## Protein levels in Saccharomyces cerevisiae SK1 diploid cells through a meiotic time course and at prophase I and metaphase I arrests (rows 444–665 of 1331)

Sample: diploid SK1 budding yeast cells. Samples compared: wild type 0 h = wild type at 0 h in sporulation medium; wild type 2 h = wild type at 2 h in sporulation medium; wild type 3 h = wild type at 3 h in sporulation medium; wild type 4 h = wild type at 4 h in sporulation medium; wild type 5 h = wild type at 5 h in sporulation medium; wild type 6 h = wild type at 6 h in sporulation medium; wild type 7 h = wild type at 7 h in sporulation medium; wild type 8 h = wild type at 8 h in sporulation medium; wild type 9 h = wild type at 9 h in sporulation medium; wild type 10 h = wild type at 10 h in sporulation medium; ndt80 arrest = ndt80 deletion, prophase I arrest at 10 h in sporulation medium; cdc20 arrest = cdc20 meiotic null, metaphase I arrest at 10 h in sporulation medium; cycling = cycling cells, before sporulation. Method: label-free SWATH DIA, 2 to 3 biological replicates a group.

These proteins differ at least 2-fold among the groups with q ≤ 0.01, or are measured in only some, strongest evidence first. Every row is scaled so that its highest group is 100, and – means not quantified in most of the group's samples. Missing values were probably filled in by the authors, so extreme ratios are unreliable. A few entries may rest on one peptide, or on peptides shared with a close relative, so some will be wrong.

gene or accession	protein name	wild type 0 h	wild type 2 h	wild type 3 h	wild type 4 h	wild type 5 h	wild type 6 h	wild type 7 h	wild type 8 h	wild type 9 h	wild type 10 h	ndt80 arrest	cdc20 arrest	cycling
BNA5	Kynureninase	79	82	86	89	88	93	90	91	95	97	93	100	42
YOL153C	Putative carboxypeptidase YOL153C	49	62	62	67	67	75	85	67	74	69	83	100	32
GLO1	Glyoxalase I	67	82	77	86	93	93	93	96	95	100	86	86	40
c("YDR406W		67	58	47	60	43	33	45	33	31	29	20	31	100
LIH1	Putative lipase LIH1	36	32	40	35	35	33	40	54	75	71	31	100	30
RPS13	Small ribosomal subunit protein uS15	62	65	58	60	52	50	49	44	35	36	50	49	100
FTR1	Plasma membrane iron permease	100	86	78	73	79	64	38	28	24	43	52	24	32
TGL3	Triacylglycerol lipase 3	33	27	28	28	28	30	37	47	73	88	27	100	27
RTC3	Restriction of telomere capping protein 3	100	80	84	63	80	65	67	85	62	70	87	73	16
ZUO1	Zuotin	61	56	53	55	52	52	49	48	48	45	49	43	100
PHO88	SRP-independent targeting protein 3	46	51	52	50	46	47	49	43	38	38	44	46	100
RPL13A	Large ribosomal subunit protein eL13A	57	60	56	57	49	50	50	43	39	39	47	48	100
ATG4	Cysteine protease ATG4	29	25	28	32	33	34	38	36	58	59	29	100	23
BMS1	Ribosome biogenesis protein BMS1	26	24	20	27	21	22	30	27	23	28	33	32	100
c("YDL229W		51	54	49	51	46	48	44	42	39	41	39	37	100
SRT1	Dehydrodolichyl diphosphate synthase complex subunit SRT1	33	31	36	45	52	68	44	71	86	100	82	95	33
RPF2	Ribosome biogenesis protein RPF2	29	28	31	25	27	26	28	27	27	24	30	30	100
PRD1	Saccharolysin	54	58	59	64	71	81	87	86	85	91	98	100	46
SCM4	Protein SCM4	23	31	31	25	25	24	24	20	22	24	21	23	100
APE1	Vacuolar aminopeptidase 1	61	69	72	73	79	79	87	87	99	100	91	100	36
c("YJL045W		95	97	100	89	91	84	79	80	74	77	97	74	32
RPA49	DNA-directed RNA polymerase I subunit RPA49	40	35	41	38	30	30	33	31	31	30	36	30	100
RSM19	Small ribosomal subunit protein uS19m	100	78	68	64	65	53	51	48	47	48	54	38	70
HSP82	ATP-dependent molecular chaperone HSP82	56	60	58	60	70	78	82	84	80	82	98	100	42
NHP2	H/ACA ribonucleoprotein complex subunit NHP2	45	47	44	41	47	39	39	36	33	36	37	34	100
TES1	Peroxisomal acyl-coenzyme A thioester hydrolase 1	80	93	100	91	85	83	78	82	91	91	89	90	34
NOC3	Nucleolar complex-associated protein 3	34	36	40	33	36	29	35	32	34	37	37	35	100
CYB5	Cytochrome b5	39	42	37	37	37	42	39	34	30	36	36	36	100
RPG1	Eukaryotic translation initiation factor 3 subunit A	58	56	56	52	49	50	48	43	41	41	47	50	100
c("YDL022W		96	100	98	88	90	96	86	96	84	88	92	80	31
YPL113C	Putative 2-hydroxyacid dehydrogenase YPL113C	39	39	40	46	47	54	62	64	69	69	60	100	35
PRE6	Proteasome subunit alpha type-4	48	55	57	60	78	75	81	93	92	87	100	76	41
HED1	Meiosis-specific protein HED1	35	33	39	47	67	83	85	61	44	45	100	45	33
MAP1	Methionine aminopeptidase 1	44	45	45	40	42	37	38	40	42	42	39	38	100
STF2	ATPase-stabilizing factor 15 kDa protein	100	76	70	71	54	50	43	44	42	37	32	29	28
c("YDL136W		59	63	62	57	50	55	50	43	40	39	50	48	100
c("YBR068C		57	23	29	33	25	23	21	27	32	28	26	23	100
c("YBR084W		53	53	49	49	49	48	40	41	38	40	43	40	100
SAM3	S-adenosylmethionine permease SAM3	18	20	24	19	20	17	21	23	30	24	21	17	100
MEK1	Meiosis-specific serine/threonine-protein kinase MEK1	34	34	40	49	73	89	90	82	59	40	100	87	35
YFL040W	Probable metabolite transport protein YFL040W	22	20	24	22	23	18	15	23	24	35	18	100	22
PDC5	Pyruvate decarboxylase isozyme 2	44	43	41	40	35	35	33	33	28	27	34	34	100
PEX11	Peroxisomal membrane protein PMP27	66	93	100	89	87	92	91	82	81	77	97	93	37
SSB1	Ribosome-associated molecular chaperone SSB1	55	54	50	51	52	45	44	46	42	44	40	37	100
TRP2	Anthranilate synthase component 1	51	53	52	51	50	47	49	49	49	45	45	45	100
RPC40	DNA-directed RNA polymerases I and III subunit RPAC1	48	46	49	46	49	46	44	47	47	50	47	40	100
UTP7	U3 small nucleolar RNA-associated protein 7	38	33	33	41	33	36	28	31	35	43	39	34	100
STU2	Protein STU2	29	28	27	26	25	26	51	36	59	52	28	100	28
YFR018C	Uncharacterized protein YFR018C	37	48	44	52	55	58	62	63	70	74	72	100	40
ADH2	Alcohol dehydrogenase 2	79	95	90	100	91	97	85	83	75	78	89	82	23
PFS1	Prospore formation at selected spindle poles protein 1	35	28	36	32	30	27	36	64	67	62	31	100	25
RPS1A	Small ribosomal subunit protein eS1A	64	63	59	59	50	52	46	44	39	41	46	48	100
MNN1	Alpha-1,3-mannosyltransferase MNN1	50	38	43	39	41	39	37	38	41	39	40	33	100
PPT1	Serine/threonine-protein phosphatase T	39	35	42	38	34	30	47	29	34	38	36	46	100
RPS12	Small ribosomal subunit protein eS12	57	53	51	51	48	49	45	48	46	51	46	42	100
ENO1	Enolase 1	83	78	86	79	92	87	80	80	65	68	100	79	18
RPA34	DNA-directed RNA polymerase I subunit RPA34	35	40	37	38	37	42	39	37	33	40	41	31	100
PUF6	Pumilio homology domain family member 6	43	41	45	43	36	41	42	36	38	37	40	36	100
GCD11	Eukaryotic translation initiation factor 2 subunit gamma	59	51	49	47	48	46	44	44	45	45	44	45	100
RNH70	RNA exonuclease 1	29	31	41	26	39	33	76	80	90	94	51	100	47
FUN12	Eukaryotic translation initiation factor 5B	55	54	52	52	47	45	47	45	41	40	43	46	100
MIC10	MICOS complex subunit MIC10	88	99	98	100	90	91	89	82	83	77	97	79	41
CYB2	L-lactate dehydrogenase (cytochrome)	86	100	96	98	96	87	83	88	75	72	81	64	42
RPS2	Small ribosomal subunit protein uS5	49	50	49	49	47	44	41	42	43	41	44	39	100
RPL33B	Large ribosomal subunit protein eL33B	52	49	45	42	36	40	37	32	30	32	35	33	100
TSR2	Pre-rRNA-processing protein TSR2	46	44	42	34	33	37	34	40	34	40	37	32	100
UTP11	U3 small nucleolar RNA-associated protein 11	28	26	31	33	38	25	20	21	25	25	34	28	100
RCF2	Respiratory supercomplex factor 2, mitochondrial	74	42	35	33	28	32	40	30	32	36	42	45	100
TY1B-OL/TY1A-OR/TY1B-OR/…	Transposon Ty1-OL Gag-Pol polyprotein	100	86	82	74	73	65	54	35	36	41	57	23	93
SHB17	Sedoheptulose 1,7-bisphosphatase	23	21	22	20	26	24	24	21	23	23	24	21	100
LOC1	60S ribosomal subunit assembly/export protein LOC1	25	23	24	26	26	23	25	22	22	25	38	29	100
AIF1	Apoptosis-inducing factor 1	60	58	58	46	36	40	36	41	36	32	45	39	100
c("YBR249C		28	34	32	35	31	32	37	32	28	30	26	22	100
MDH3	Malate dehydrogenase, peroxisomal	70	77	78	85	84	85	80	83	88	100	90	82	35
ARF2	ADP-ribosylation factor 2	66	78	90	79	54	100	89	72	74	72	86	85	21
YKR005C	Uncharacterized protein YKR005C	40	42	36	37	36	40	56	79	81	83	45	100	35
c("YOR227W		52	21	27	24	34	27	52	39	21	37	22	50	100
UTP9	U3 small nucleolar RNA-associated protein 9	42	31	34	31	24	32	36	34	36	32	36	34	100
RPT4	26S proteasome subunit RPT4	57	58	66	66	76	83	85	97	92	94	100	92	46
c("YCR031C		60	57	55	56	55	49	47	46	40	41	42	40	100
LOH1	Outer spore wall protein 4	40	36	44	39	36	36	40	51	79	86	36	100	32
PDI1	Protein disulfide-isomerase	56	53	56	64	73	83	93	100	99	98	88	90	44
HOC1	Putative glycosyltransferase HOC1	52	56	56	51	55	42	41	26	22	24	46	23	100
RPL33A	Large ribosomal subunit protein eL33A	52	55	51	47	44	37	29	32	30	31	37	30	100
CDC37	Hsp90 co-chaperone Cdc37	47	56	55	59	68	69	77	93	89	100	70	91	42
IKS1	Probable serine/threonine-protein kinase IKS1	30	25	31	30	30	43	68	54	60	51	54	100	22
PAI3	Protease A inhibitor 3	47	72	84	78	84	90	83	96	74	100	90	85	15
ARB1	ABC transporter ATP-binding protein ARB1	56	52	51	54	51	51	52	48	45	47	53	52	100
RPL36B	Large ribosomal subunit protein eL36B	52	57	56	57	51	43	46	41	37	33	42	43	100
GPP1	Glycerol-1-phosphate phosphohydrolase 1	75	57	50	44	41	28	31	29	29	28	29	31	100
IRC18	Outer spore wall protein 6	34	29	37	33	35	29	32	59	75	66	29	100	28
AAC1	ADP,ATP carrier protein 1	35	43	32	36	43	46	48	64	55	68	72	100	30
RSN1	Uncharacterized protein RSN1	41	32	27	29	25	22	27	30	34	21	27	23	100
SMC1	Structural maintenance of chromosomes protein 1	42	45	51	63	70	77	77	67	60	64	88	100	40
PRE5	Proteasome subunit alpha type-6	54	57	59	66	77	81	83	90	88	100	93	80	43
APA1	Protein APA1	52	51	47	49	47	45	47	49	48	50	45	47	100
PDR11	ATP-dependent permease PDR11	40	47	45	54	60	63	74	76	82	91	76	100	44
QRI1	UDP-N-acetylglucosamine pyrophosphorylase	49	50	53	56	62	66	68	80	92	100	67	100	46
FBP26	Fructose-2,6-bisphosphatase	40	47	48	47	52	50	55	56	71	69	49	100	32
SAH1	Adenosylhomocysteinase	53	54	52	51	47	48	46	43	43	44	48	46	100
c("YBR031W		70	68	63	61	55	57	55	49	42	40	54	51	100
ZRC1	Vacuolar zinc transporter ZRC1	16	24	18	33	19	20	43	30	40	47	29	50	100
SSF1	Ribosome biogenesis protein SSF1	32	39	39	27	27	34	23	24	26	29	31	33	100
EFG1	rRNA-processing protein EFG1	31	33	35	32	39	29	25	27	31	27	32	25	100
NOP16	Nucleolar protein 16	20	26	22	31	32	26	17	19	20	20	23	23	100
RPL6A	Large ribosomal subunit protein eL6A	67	69	62	60	53	52	49	44	40	42	48	47	100
RPN12	26S proteasome regulatory subunit RPN12	59	66	63	68	78	86	89	96	100	94	100	98	43
DBP1	ATP-dependent RNA helicase DBP1	43	43	44	49	63	77	77	80	80	69	86	100	41
c("YMR242C		60	62	59	56	43	45	39	32	29	30	48	39	100
NHP6B	Non-histone chromosomal protein 6B	49	51	60	67	80	83	89	100	89	100	95	87	44
RPM2	Ribonuclease P protein component, mitochondrial	30	14	23	18	20	14	12	14	19	19	17	14	100
YMR196W	Uncharacterized protein YMR196W	53	64	64	71	73	83	90	94	90	92	88	100	42
KRE9	Cell wall synthesis protein KRE9	38	47	45	42	62	61	67	91	92	100	69	84	40
YIL002W-A	Uncharacterized protein YIL002W-A	72	43	34	34	36	32	23	47	40	41	29	35	100
PRE3	Proteasome subunit beta type-1	56	58	63	67	76	81	86	92	94	100	95	86	45
ECM1	Shuttling pre-60S factor ECM1	48	46	45	43	42	43	39	44	48	43	42	38	100
CRC1	Mitochondrial carnitine carrier	36	59	70	66	71	70	79	81	73	61	100	77	33
RFA2	Replication factor A protein 2	44	45	55	63	80	81	85	93	95	100	97	86	48
HSP42	Heat shock protein 42	45	53	58	66	77	60	94	97	63	83	100	97	29
ATP4	ATP synthase subunit 4, mitochondrial	100	98	98	93	87	85	78	74	69	69	81	67	42
LHP1	La protein homolog	54	49	47	47	49	49	48	55	64	64	37	56	100
ENP1	Essential nuclear protein 1	45	35	39	32	34	33	34	31	44	33	40	31	100
SER2	Phosphoserine phosphatase	45	46	45	48	46	49	44	42	40	47	48	42	100
CDA1	Chitin deacetylase 1	41	36	40	40	36	34	43	60	79	76	38	100	33
YNL115C	Uncharacterized vacuolar membrane protein YNL115C	46	50	57	61	62	68	74	78	86	89	87	100	41
c("YNL104C		52	62	60	53	53	49	49	46	41	38	45	37	100
c("YBR191W		59	63	56	58	48	52	43	39	35	36	51	45	100
c("YGR034W		59	60	53	61	49	53	48	45	37	41	44	43	100
c("YBR043C		100	71	59	36	44	43	36	43	40	38	31	34	19
SSA2	Heat shock protein SSA2	46	45	46	46	43	43	43	40	39	42	39	38	100
PRE9	Proteasome subunit alpha type-3	53	59	62	70	79	83	87	93	88	100	94	83	45
SLX9	Ribosome biogenesis protein SLX9	35	37	44	35	35	33	33	37	43	40	36	31	100
YIR042C	Uncharacterized protein YIR042C	28	32	35	37	39	40	39	34	36	35	28	27	100
SCL1	Proteasome subunit alpha type-1	57	64	65	69	76	87	87	92	92	100	93	87	46
c("YMR194W		61	64	57	59	53	56	50	46	36	41	48	49	100
ILV6	Acetolactate synthase small subunit, mitochondrial	62	60	58	59	60	54	53	54	54	58	55	44	100
TRP4	Anthranilate phosphoribosyltransferase	49	48	52	47	48	45	44	49	48	43	49	45	100
BUD21	U3 small nucleolar RNA-associated protein 16	42	33	18	28	33	29	28	21	19	27	20	17	100
BIO2	Biotin synthase, mitochondrial	46	49	49	48	44	44	44	47	52	46	44	41	100
UTP14	U3 small nucleolar RNA-associated protein 14	38	36	34	32	31	32	28	27	33	30	26	33	100
UBX5	UBX domain-containing protein 5	51	52	48	58	63	76	80	68	99	89	90	100	33
RPS20	Small ribosomal subunit protein uS10	53	52	49	52	53	46	43	45	43	48	41	37	100
RPL10	Large ribosomal subunit protein uL16	62	58	67	58	51	52	46	46	43	39	48	50	100
MRPL24	Large ribosomal subunit protein bL28m	100	79	75	65	60	56	48	42	45	45	48	47	82
YMR226C	NADP-dependent 3-hydroxy acid dehydrogenase	66	74	77	83	87	87	85	92	87	100	82	80	39
HGH1	Protein HGH1	44	39	33	39	38	40	32	38	35	32	41	37	100
ARG3	Ornithine carbamoyltransferase	45	44	40	34	38	34	36	38	32	34	38	37	100
c("YLR287C-A		52	55	51	49	46	47	45	44	35	34	46	45	100
ADH4	Alcohol dehydrogenase 4	42	40	43	42	34	37	37	42	49	42	41	29	100
CTA1	Peroxisomal catalase A	31	53	64	67	76	76	83	89	100	85	69	67	35
PNC1	Nicotinamidase	79	83	87	72	81	78	80	91	89	100	79	85	34
INM1	Inositol monophosphatase 1	66	51	48	46	45	40	37	38	46	35	40	36	100
SVF1	Ceramide-binding protein SVF1	46	45	45	44	43	48	46	46	44	48	48	50	100
ETT1	Enhancer of translation termination 1	51	41	46	45	41	43	46	46	45	47	47	54	100
AIM17	Probable oxidoreductase AIM17	82	100	94	89	83	76	72	66	64	68	74	59	36
DBP10	ATP-dependent RNA helicase DBP10	46	46	48	47	45	47	43	42	49	44	47	45	100
SBP1	Single-stranded nucleic acid-binding protein	68	64	70	77	85	90	86	100	98	99	90	92	42
RRP14	Ribosomal RNA-processing protein 14	34	26	26	29	30	31	32	31	25	30	32	30	100
HYM1	Protein HYM1	43	39	47	42	44	38	43	61	97	100	38	97	35
CYS3	Cystathionine gamma-lyase	53	54	49	49	49	41	43	47	40	43	42	37	100
UTP4	U3 small nucleolar RNA-associated protein 4	45	48	50	49	44	41	41	43	50	43	43	43	100
CAT2	Carnitine O-acetyltransferase, mitochondrial	45	62	67	68	74	80	81	78	77	78	100	76	42
GLE2	mRNA export factor GLE2	49	51	55	55	61	64	72	80	88	81	71	100	40
c("YBR189W		66	65	61	63	54	54	52	44	39	39	49	46	100
RPL36A	Large ribosomal subunit protein eL36A	38	40	41	41	37	31	43	32	35	34	32	38	100
UTP8	U3 small nucleolar RNA-associated protein 8	43	40	41	42	38	36	34	39	46	40	42	45	100
RAS2	Ras-like protein 2	40	49	53	56	56	56	62	74	90	72	59	100	34
RPS9B	Small ribosomal subunit protein uS4B	47	47	45	45	51	39	36	32	29	29	29	32	100
UGA1	4-aminobutyrate aminotransferase	86	90	93	91	93	94	96	91	90	90	100	88	41
DCS1	m7GpppX diphosphatase	83	87	90	89	86	94	96	88	91	91	97	100	46
JIP5	WD repeat-containing protein JIP5	24	17	8	25	15	11	15	12	9	18	15	13	100
c("YDL131W		53	49	49	48	49	49	45	45	45	45	49	43	100
MRPL1	Large ribosomal subunit protein uL1m	100	88	84	75	71	59	57	54	52	51	59	47	70
MMF1	Protein MMF1, mitochondrial	100	87	80	77	78	64	58	63	59	66	56	38	43
ADE3	C-1-tetrahydrofolate synthase, cytoplasmic	56	59	56	58	55	51	52	50	50	47	47	50	100
RRP8	25S rRNA (adenine(645)-N(1))-methyltransferase	32	31	37	28	28	28	32	39	32	29	31	27	100
NAS2	Probable 26S proteasome regulatory subunit p27	52	52	57	65	74	76	80	86	92	100	88	81	39
LYS2	L-2-aminoadipate reductase	37	46	47	46	46	44	43	49	51	48	48	47	100
ATP6	ATP synthase subunit a	100	98	88	95	75	80	69	64	57	54	76	64	27
ISU1	Iron sulfur cluster assembly protein 1, mitochondrial	79	82	90	85	90	84	67	63	47	50	100	36	39
SEC53	Phosphomannomutase	71	69	69	67	66	61	57	56	56	55	55	47	100
HXT5	Probable glucose transporter HXT5	38	83	96	97	91	95	66	56	45	47	100	48	33
LYS12	Homoisocitrate dehydrogenase, mitochondrial	69	71	64	66	63	60	55	51	52	53	55	46	100
RPL37A	Large ribosomal subunit protein eL37A	46	48	49	51	46	47	44	42	44	38	43	39	100
ATP16	ATP synthase subunit delta, mitochondrial	100	79	68	74	75	70	62	65	46	71	55	46	25
ARO8	Aromatic/aminoadipate aminotransferase 1	53	55	53	54	54	51	50	52	50	50	49	49	100
SEC14	SEC14 cytosolic factor	58	57	53	52	52	56	63	74	91	96	50	100	77
CRH1	Congo red hypersensitive protein 1	65	72	69	66	79	80	76	87	100	96	68	79	32
SPO73	Sporulation-specific protein 73	53	49	46	50	49	50	52	67	95	91	45	100	45
IGO2	mRNA stability protein IGO2	50	58	57	66	74	75	74	82	77	100	75	77	31
RPP0	Large ribosomal subunit protein uL10	61	60	57	54	54	52	47	47	42	42	48	43	100
RPT3	26S proteasome regulatory subunit 6B homolog	57	56	59	69	74	81	88	95	91	87	100	93	49
KHA1	K(+)/H(+) antiporter 1	40	40	33	39	42	47	81	62	79	86	78	100	35
YMR321C	Putative uncharacterized protein YMR321C	45	39	40	38	47	41	40	40	34	38	34	34	100
c("YJL138C		63	63	58	55	53	54	52	49	46	47	52	50	100
UBC1	Ubiquitin-conjugating enzyme E2 1	48	47	47	49	53	53	58	75	89	100	53	84	40
HTS1	Histidine--tRNA ligase, mitochondrial	68	65	61	59	58	56	56	53	53	50	57	53	100
CDC5	Cell cycle serine/threonine-protein kinase CDC5/MSD2	44	37	42	45	39	44	53	53	46	47	36	100	41
PDR17	Phosphatidylinositol transfer protein PDR17	35	31	37	38	46	50	59	69	81	77	43	100	47
KRE6	Beta-glucan synthesis-associated protein KRE6	55	44	43	38	43	38	42	48	56	59	33	73	100
DFG5	Mannan endo-1,6-alpha-mannosidase DFG5	29	29	44	38	46	62	72	58	88	93	67	100	27
NOP6	Nucleolar protein 6	46	46	41	40	33	38	36	36	38	38	36	40	100
UBP6	Ubiquitin carboxyl-terminal hydrolase 6	63	67	66	74	80	85	89	93	88	89	100	96	48
SUI3	Eukaryotic translation initiation factor 2 subunit beta	54	51	54	49	46	44	43	42	45	46	44	46	100
c("YDL075W		54	54	51	51	49	47	43	43	41	43	45	41	100
c("YER123W		25	33	38	28	37	40	63	69	69	73	32	100	51
SPO21	Sporulation-specific protein 21	32	28	32	33	29	30	37	43	43	42	29	100	28
FUR1	Uracil phosphoribosyltransferase	50	48	48	49	48	49	46	53	55	54	51	45	100
SIP18	Protein SIP18	48	66	76	81	79	66	67	76	66	100	83	63	14
OLE1	Acyl-CoA desaturase 1	72	57	61	61	54	53	45	44	44	40	50	39	100
RIO2	Serine/threonine-protein kinase RIO2	59	57	45	49	48	51	44	47	42	42	46	44	100
SDH7	Succinate dehydrogenase assembly factor 3, mitochondrial	100	90	77	72	74	61	57	65	66	62	65	52	42
ARG4	Argininosuccinate lyase	27	31	42	44	38	43	42	37	47	44	34	32	100
APE4	Aspartyl aminopeptidase 4	54	50	59	59	77	74	80	82	93	100	73	78	38
NCL1	Multisite-specific tRNA:(cytosine-C(5))-methyltransferase	54	49	50	51	52	53	54	52	51	53	52	55	100
NMD3	60S ribosomal export protein NMD3	45	49	36	36	33	29	35	32	28	28	36	30	100
RPN5	26S proteasome regulatory subunit RPN5	47	55	55	60	62	75	87	70	79	79	89	100	56
DBP8	ATP-dependent RNA helicase DBP8	37	36	41	38	36	36	40	38	43	41	40	35	100
RSA4	Ribosome assembly protein 4	39	30	41	39	49	36	45	36	38	35	29	40	100
FOL2	GTP cyclohydrolase 1	48	53	49	50	50	47	49	50	53	54	48	44	100
STF1	F(1)-ATPase inhibitor STF1, mitochondrial	97	100	78	83	86	72	63	71	65	73	58	50	26
SMK1	Sporulation-specific mitogen-activated protein kinase SMK1	31	29	34	32	31	27	27	44	59	52	27	100	28